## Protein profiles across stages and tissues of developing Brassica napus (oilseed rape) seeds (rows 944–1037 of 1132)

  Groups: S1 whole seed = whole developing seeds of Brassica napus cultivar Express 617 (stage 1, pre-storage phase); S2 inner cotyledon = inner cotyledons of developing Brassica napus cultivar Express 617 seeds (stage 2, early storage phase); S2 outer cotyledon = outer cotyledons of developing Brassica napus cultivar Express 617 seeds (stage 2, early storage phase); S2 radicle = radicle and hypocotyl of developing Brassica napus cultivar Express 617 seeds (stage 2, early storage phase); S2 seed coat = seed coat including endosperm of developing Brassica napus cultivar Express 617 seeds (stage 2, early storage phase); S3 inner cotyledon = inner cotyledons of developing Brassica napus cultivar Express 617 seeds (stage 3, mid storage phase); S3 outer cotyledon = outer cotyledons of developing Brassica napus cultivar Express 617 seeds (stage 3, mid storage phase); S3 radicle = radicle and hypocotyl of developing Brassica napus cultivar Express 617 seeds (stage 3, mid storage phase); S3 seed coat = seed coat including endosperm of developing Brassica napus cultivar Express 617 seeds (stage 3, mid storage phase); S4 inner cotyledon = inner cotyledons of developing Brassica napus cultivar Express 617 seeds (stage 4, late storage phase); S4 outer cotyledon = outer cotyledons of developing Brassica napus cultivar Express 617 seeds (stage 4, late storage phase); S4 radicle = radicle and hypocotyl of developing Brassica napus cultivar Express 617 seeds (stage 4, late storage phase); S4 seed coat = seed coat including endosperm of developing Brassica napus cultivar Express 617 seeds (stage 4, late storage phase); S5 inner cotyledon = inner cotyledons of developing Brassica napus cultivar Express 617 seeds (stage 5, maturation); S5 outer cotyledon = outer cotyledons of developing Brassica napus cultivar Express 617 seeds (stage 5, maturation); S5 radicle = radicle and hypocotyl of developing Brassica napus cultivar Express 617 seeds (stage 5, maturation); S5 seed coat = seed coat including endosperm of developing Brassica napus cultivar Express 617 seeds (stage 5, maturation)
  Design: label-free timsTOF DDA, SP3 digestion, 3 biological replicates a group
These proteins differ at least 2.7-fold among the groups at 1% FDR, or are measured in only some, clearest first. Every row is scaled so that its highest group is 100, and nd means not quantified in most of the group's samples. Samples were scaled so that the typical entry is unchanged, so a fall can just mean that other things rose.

gene_or_accession,protein,S1 whole seed,S2 inner cotyledon,S2 outer cotyledon,S2 radicle,S2 seed coat,S3 inner cotyledon,S3 outer cotyledon,S3 radicle,S3 seed coat,S4 inner cotyledon,S4 outer cotyledon,S4 radicle,S4 seed coat,S5 inner cotyledon,S5 outer cotyledon,S5 radicle,S5 seed coat
A05p34430.1_BnaDAR,,44,40,42,80,37,53,69,63,50,84,75,92,66,72,92,88,100
A06p43370.1_BnaDAR,XP_013664928.1 110 kDa U5 small nuclear ribonucleoprotein component CLO-like,86,90,97,80,75,100,73,83,87,50,38,63,46,62,31,57,56
A09p24460.1_BnaDAR,XP_033136429.1 erlin-2-B,70,33,28,53,100,32,40,46,89,37,26,42,87,36,33,57,86
A06p11140.1_BnaDAR,XP_009148898.2 vacuolar-sorting protein BRO1,100,37,43,59,93,38,37,52,87,67,14,18,44,49,92,26,27
BNapus_Darmor_BZH_scaffold_253p00090.1_B,,55,82,95,80,50,95,87,87,57,98,100,97,63,39,55,nd,40
C07p29240.1_BnaDAR,XP_013732784.1 guanylate-binding protein 2-like,90,100,87,72,61,72,71,70,58,42,25,25,45,60,34,21,49
A07p39200.1_BnaDAR,XP_009105977.2 GDP-L-fucose synthase 1,88,65,34,48,100,43,27,66,93,42,37,27,95,nd,20,35,48
A07p23040.1_BnaDAR,"XP_009104015.1 fatty acyl-CoA reductase 6, chloroplastic isoform X1",nd,nd,nd,nd,42,nd,nd,nd,36,nd,nd,nd,100,nd,nd,nd,15
A01p09480.1_BnaDAR,XP_009129600.1 26S proteasome non-ATPase regulatory subunit 2 homolog A,100,80,92,85,96,83,69,73,91,86,57,70,95,35,51,65,57
A03p00320.1_BnaDAR,XP_009130656.1 pyridoxal 5'-phosphate synthase subunit PDX1.3,61,84,95,86,56,63,65,65,32,40,73,79,30,83,95,100,76
A05p16710.1_BnaDAR,,72,100,90,76,59,67,70,62,66,68,52,57,58,42,74,20,96
A03p24780.1_BnaDAR,"XP_009133670.1 citrate synthase 4, mitochondrial isoform X2",57,47,52,47,77,36,49,44,63,53,72,57,87,93,94,92,100
A03p62670.1_BnaDAR,XP_009138268.1 cyclase-like protein 1,54,28,43,37,47,50,47,43,76,53,47,51,61,100,100,57,100
C02p48410.1_BnaDAR,XP_013677271.1 sulfite oxidase-like,50,42,43,69,48,55,53,60,55,100,90,68,61,57,72,32,58
A09p24860.1_BnaDAR,XP_009114123.1 cysteine proteinase inhibitor 5,80,nd,nd,nd,86,nd,nd,nd,82,nd,nd,nd,100,nd,nd,nd,29
C02p05330.1_BnaDAR,,100,29,23,29,81,28,32,nd,76,75,48,41,35,40,74,56,75
A06p14500.1_BnaDAR,XP_033128126.1 actin-related protein 4 isoform X2,70,100,94,87,73,97,87,65,62,76,43,40,55,39,37,33,69
A03p28800.1_BnaDAR,,100,nd,nd,nd,63,nd,nd,nd,65,nd,nd,nd,39,nd,nd,nd,26
A01p00880.1_BnaDAR,"XP_009129472.2 phospho-2-dehydro-3-deoxyheptonate aldolase 1, chloroplastic",81,68,78,87,56,64,59,99,57,49,44,100,53,nd,46,nd,32
A03p13560.1_BnaDAR,,38,62,74,60,40,73,90,50,33,72,100,62,43,63,71,52,43
A06p30190.1_BnaDAR,,48,55,100,87,45,86,71,72,54,91,67,82,60,33,48,41,36
A02p02790.1_BnaDAR,XP_009126019.1 alpha-mannosidase 2,93,28,17,36,100,39,29,59,95,57,41,66,78,nd,15,nd,39
A06p05180.1_BnaDAR,XP_009148069.1 lactoylglutathione lyase isoform X1,44,36,31,47,55,35,38,46,49,63,62,44,40,100,97,70,70
C01p32170.1_BnaDAR,XP_013603700.1 protein PLASTID TRANSCRIPTIONALLY ACTIVE 10,nd,82,100,32,nd,38,34,nd,nd,nd,nd,nd,nd,nd,nd,nd,nd
A09p34570.1_BnaDAR,XP_013662323.1 conserved oligomeric Golgi complex subunit 6 isoform X2,63,35,27,33,93,35,25,38,100,32,21,24,81,nd,nd,nd,nd
C01p07700.1_BnaDAR,,68,91,72,81,71,100,97,92,68,99,79,71,93,32,44,22,51
A02p38100.1_BnaDAR,,82,54,46,84,86,44,72,83,100,61,49,63,75,48,22,65,75
A01p00270.1_BnaDAR,XP_009106281.1 chaperone protein dnaJ 10,54,41,39,40,82,52,44,55,72,49,31,51,100,49,24,21,21
A07p17960.1_BnaDAR,XP_013653705.1 protein argonaute 4 isoform X2,48,66,69,83,34,80,80,100,50,85,87,90,45,46,44,47,48
C05p02750.1_BnaDAR,XP_013698324.1 benzaldehyde dehydrogenase (NAD(+)),49,nd,nd,nd,59,nd,nd,nd,58,nd,nd,nd,59,nd,nd,nd,100
A07p21890.1_BnaDAR,XP_018442318.1 universal stress protein PHOS34,47,29,39,41,36,45,30,24,45,66,46,65,38,100,75,80,54
A03p27810.1_BnaDAR,XP_013683953.1 probable aspartyl aminopeptidase,57,46,38,43,61,36,44,47,67,59,53,52,98,85,91,100,81
A04p15930.1_BnaDAR,,62,59,61,63,52,64,77,85,58,63,100,95,65,31,31,61,65
C02p49570.1_BnaDAR,XP_013724232.1 SEC12-like protein 2,53,74,75,72,65,83,72,100,54,79,81,65,39,29,40,40,70
A01p12550.1_BnaDAR,,65,48,44,55,76,30,41,53,71,80,62,100,66,76,92,88,90
C03p58050.1_BnaDAR,XP_013677470.1 ubiquitin domain-containing protein DSK2b-like,35,39,36,42,59,34,35,37,77,18,25,31,100,24,35,19,60
A02p00070.1_BnaDAR,CAM91989.1 sinapoylglucose:choline sinapoyltransferase,nd,35,36,34,nd,54,47,48,nd,92,100,65,nd,47,31,25,36
A09p11620.1_BnaDAR,XP_013695954.1 transformation/transcription domain-associated protein-like isoform X2,31,73,100,41,17,40,25,16,16,14,nd,12,16,nd,14,12,12
C07p00990.1_BnaDAR,XP_013710940.1 CLIP-associated protein,77,89,100,87,81,83,80,93,85,46,40,25,77,nd,nd,nd,nd
BNapus_Darmor_BZH_scaffold_234p00040.1_B,,nd,83,100,27,nd,44,27,nd,nd,nd,nd,nd,nd,nd,nd,nd,nd
A10p23060.1_BnaDAR,XP_013606106.1 probable phenylalanine--tRNA ligase beta subunit,100,83,91,74,89,60,58,40,94,66,60,56,77,41,28,41,70
A09p28480.1_BnaDAR,XP_013606132.1 2-keto-3-deoxy-L-rhamnonate aldolase,33,49,33,34,43,73,60,48,32,100,90,69,34,52,35,43,41
C03p53820.1_BnaDAR,XP_022555371.1 aldehyde dehydrogenase family 2 member C4-like,100,82,67,69,89,74,53,56,100,63,97,62,79,nd,nd,nd,nd
A02p13240.1_BnaDAR,,23,nd,nd,nd,56,nd,nd,nd,87,nd,nd,nd,100,nd,nd,nd,nd
A09p27770.1_BnaDAR,XP_009108173.1 beta-adaptin-like protein B,76,63,59,58,82,68,55,72,85,57,66,37,100,41,31,29,62
A05p01280.1_BnaDAR,XP_018439901.1 exportin-2,92,69,65,48,100,59,67,49,91,40,21,26,73,44,64,81,90
A10p05580.1_BnaDAR,No Annotation,65,34,46,45,74,58,66,64,58,87,100,73,97,60,56,56,57
C05p48110.1_BnaDAR,XP_022551633.1 actin-interacting protein 1-2-like,100,25,25,51,80,34,32,46,69,25,24,59,35,28,27,57,46
A05p42160.1_BnaDAR,No Annotation,nd,nd,nd,nd,nd,nd,nd,nd,nd,34,20,32,nd,97,100,61,31
A04p25860.1_BnaDAR,XP_013662419.1 cinnamoyl-CoA reductase 1-like,52,37,44,37,57,58,62,55,54,79,56,68,71,92,100,80,68
A08p17170.1_BnaDAR,XP_009108759.2 caffeoyl-CoA O-methyltransferase 1,66,50,71,100,58,66,67,98,55,49,83,70,92,nd,nd,nd,nd
A07p33050.1_BnaDAR,XP_013590220.1 peroxiredoxin-2B-like,76,37,34,70,55,49,36,51,61,66,54,100,52,81,91,90,66
A06p11710.1_BnaDAR,,82,58,65,75,93,62,52,53,84,57,73,21,100,32,52,48,92
A02p40880.1_BnaDAR,,100,38,35,43,38,29,20,33,33,40,17,15,27,17,16,nd,nd
A03p43960.1_BnaDAR,,69,73,71,70,51,66,65,65,34,80,73,74,44,74,100,84,62
A05p38320.1_BnaDAR,,51,45,38,45,60,54,36,52,59,59,60,66,59,100,69,68,69
A01p15600.1_BnaDAR,XP_013711788.1 squamous cell carcinoma antigen recognized by T-cells 3-like,69,98,100,88,73,78,86,80,67,62,38,59,64,54,25,36,78
C04p12690.1_BnaDAR,"XP_022556121.1 plastid lipid-associated protein 3, chloroplastic",17,34,63,48,44,53,55,47,25,54,45,42,47,47,46,37,100
A01p31620.1_BnaDAR,,100,nd,nd,nd,67,nd,nd,nd,49,nd,nd,nd,28,nd,nd,nd,21
C01p25530.1_BnaDAR,,43,97,82,85,53,56,77,100,56,42,66,63,37,71,77,86,57
A10p22300.1_BnaDAR,,95,93,81,100,89,89,83,90,99,33,54,50,84,47,35,37,60
C01p18630.1_BnaDAR,XP_013641399.1 reticulon-like protein B1,65,36,39,41,60,35,48,54,52,61,54,66,52,100,71,74,70
C07p55520.1_BnaDAR,XP_013705740.1 proton pump-interactor 1-like isoform X1,20,64,51,66,36,55,69,100,31,20,45,87,28,nd,nd,nd,nd
A03p42110.1_BnaDAR,XP_013720572.1 4-coumarate--CoA ligase 4,nd,nd,nd,nd,27,nd,nd,nd,27,nd,nd,nd,100,nd,nd,nd,nd
A04p04690.1_BnaDAR,XP_009139188.1 beta-hexosaminidase 1,24,43,40,33,26,46,36,39,31,54,52,63,33,77,46,66,100
A02p20850.1_BnaDAR,XP_009128191.1 12-oxophytodienoate reductase 1,14,nd,nd,nd,26,nd,nd,nd,58,nd,nd,nd,100,nd,nd,nd,50
A02p24310.1_BnaDAR,,23,47,37,29,32,61,58,45,30,100,71,25,38,nd,nd,nd,nd
A02p36320.1_BnaDAR,,58,48,39,47,55,50,52,70,36,51,54,78,35,67,62,100,80
C03p70540.1_BnaDAR,XP_013703845.1 E3 UFM1-protein ligase 1 homolog,85,52,42,79,82,71,56,74,88,64,42,100,98,36,30,37,69
A02p03670.1_BnaDAR,XP_009126126.1 ABC transporter F family member 1,55,52,66,83,51,38,43,50,50,21,30,37,48,56,54,100,51
A05p41510.1_BnaDAR,"XP_009147155.1 galactolipid galactosyltransferase SFR2, chloroplastic",49,82,76,100,55,68,77,70,70,46,27,nd,30,nd,nd,nd,nd
A09p10150.1_BnaDAR,,61,66,76,100,82,78,100,84,83,95,94,84,87,33,49,39,74
C07p58150.1_BnaDAR,XP_013706663.1 eukaryotic translation initiation factor,50,76,73,75,49,74,83,83,41,53,54,55,34,43,50,100,27
A07p30000.1_BnaDAR,XP_009105583.1 anoctamin-like protein At1g73020,nd,nd,nd,nd,nd,nd,nd,nd,nd,nd,nd,nd,nd,86,78,27,100
C09p41480.1_BnaDAR,XP_013612062.1 sorbitol dehydrogenase,47,30,25,59,44,24,22,32,50,38,28,54,35,82,100,73,75
A04p30570.1_BnaDAR,,100,nd,nd,nd,59,nd,nd,nd,34,nd,nd,nd,50,nd,nd,nd,nd
A04p20510.1_BnaDAR,,67,48,42,47,57,41,48,35,73,56,61,87,54,71,100,66,85
A01p13310.1_BnaDAR,,100,36,43,62,70,62,58,57,69,67,87,70,70,nd,nd,nd,nd
A06p30240.1_BnaDAR,XP_009150414.1 alcohol dehydrogenase,84,41,32,48,56,74,56,63,55,100,81,88,69,71,66,49,86
A03p11860.1_BnaDAR,,59,nd,nd,nd,34,nd,nd,nd,60,nd,nd,nd,63,nd,nd,nd,100
A09p37790.1_BnaDAR,XP_013712969.1 non-classical arabinogalactan protein 31-like,nd,37,49,47,nd,36,39,51,nd,53,48,60,nd,85,100,93,68
A01p20550.1_BnaDAR,,75,72,79,68,70,75,75,88,54,69,79,100,34,72,79,95,90
A03p67180.1_BnaDAR,XP_013647351.1 anthocyanidin reductase,59,nd,nd,nd,56,nd,nd,nd,73,nd,nd,nd,100,nd,nd,nd,27
A09p00420.1_BnaDAR,"XP_013731268.1 NAD-dependent malic enzyme 2, mitochondrial-like",98,38,70,47,96,61,57,73,91,54,74,57,100,35,34,47,83
C08p38070.1_BnaDAR,XP_013604674.1 protein transport protein SEC31 homolog B-like,100,53,74,62,76,55,61,65,88,62,40,49,53,65,52,44,27
C09p68390.1_BnaDAR,,57,100,78,92,53,73,80,68,48,53,63,46,32,30,30,38,36
A06p30600.1_BnaDAR,XP_013643038.1 SAL1 phosphatase-like,94,46,23,48,68,31,48,25,72,29,34,54,72,69,100,75,65
C01p35040.1_BnaDAR,XP_013613590.1 linoleate 9S-lipoxygenase 1,100,nd,nd,nd,66,nd,nd,nd,41,nd,nd,nd,19,nd,nd,nd,49
BNapus_Darmor_BZH_scaffold_253p00370.1_B,,38,73,100,71,58,79,82,54,37,52,32,nd,31,nd,nd,nd,nd
A10p03460.1_BnaDAR,XP_013586674.1 protein disulfide-isomerase like 2-2,75,51,51,50,100,59,57,32,95,54,81,65,75,53,51,54,82
C05p48420.1_BnaDAR,XP_013718761.1 TPR repeat-containing thioredoxin TDX isoform X2,35,65,48,36,56,50,49,41,48,59,49,68,20,100,67,80,43
A06p29560.1_BnaDAR,"XP_013642922.1 1-deoxy-D-xylulose 5-phosphate reductoisomerase, chloroplastic-like",43,68,100,69,54,49,73,61,66,59,46,37,44,nd,nd,nd,nd
A08p23710.1_BnaDAR,XP_009109480.1 glycine-rich RNA-binding protein 10,50,39,48,49,46,36,41,33,55,48,45,83,41,81,77,100,55
C03p66630.1_BnaDAR,,100,82,69,76,83,86,83,75,84,94,96,74,88,51,31,42,67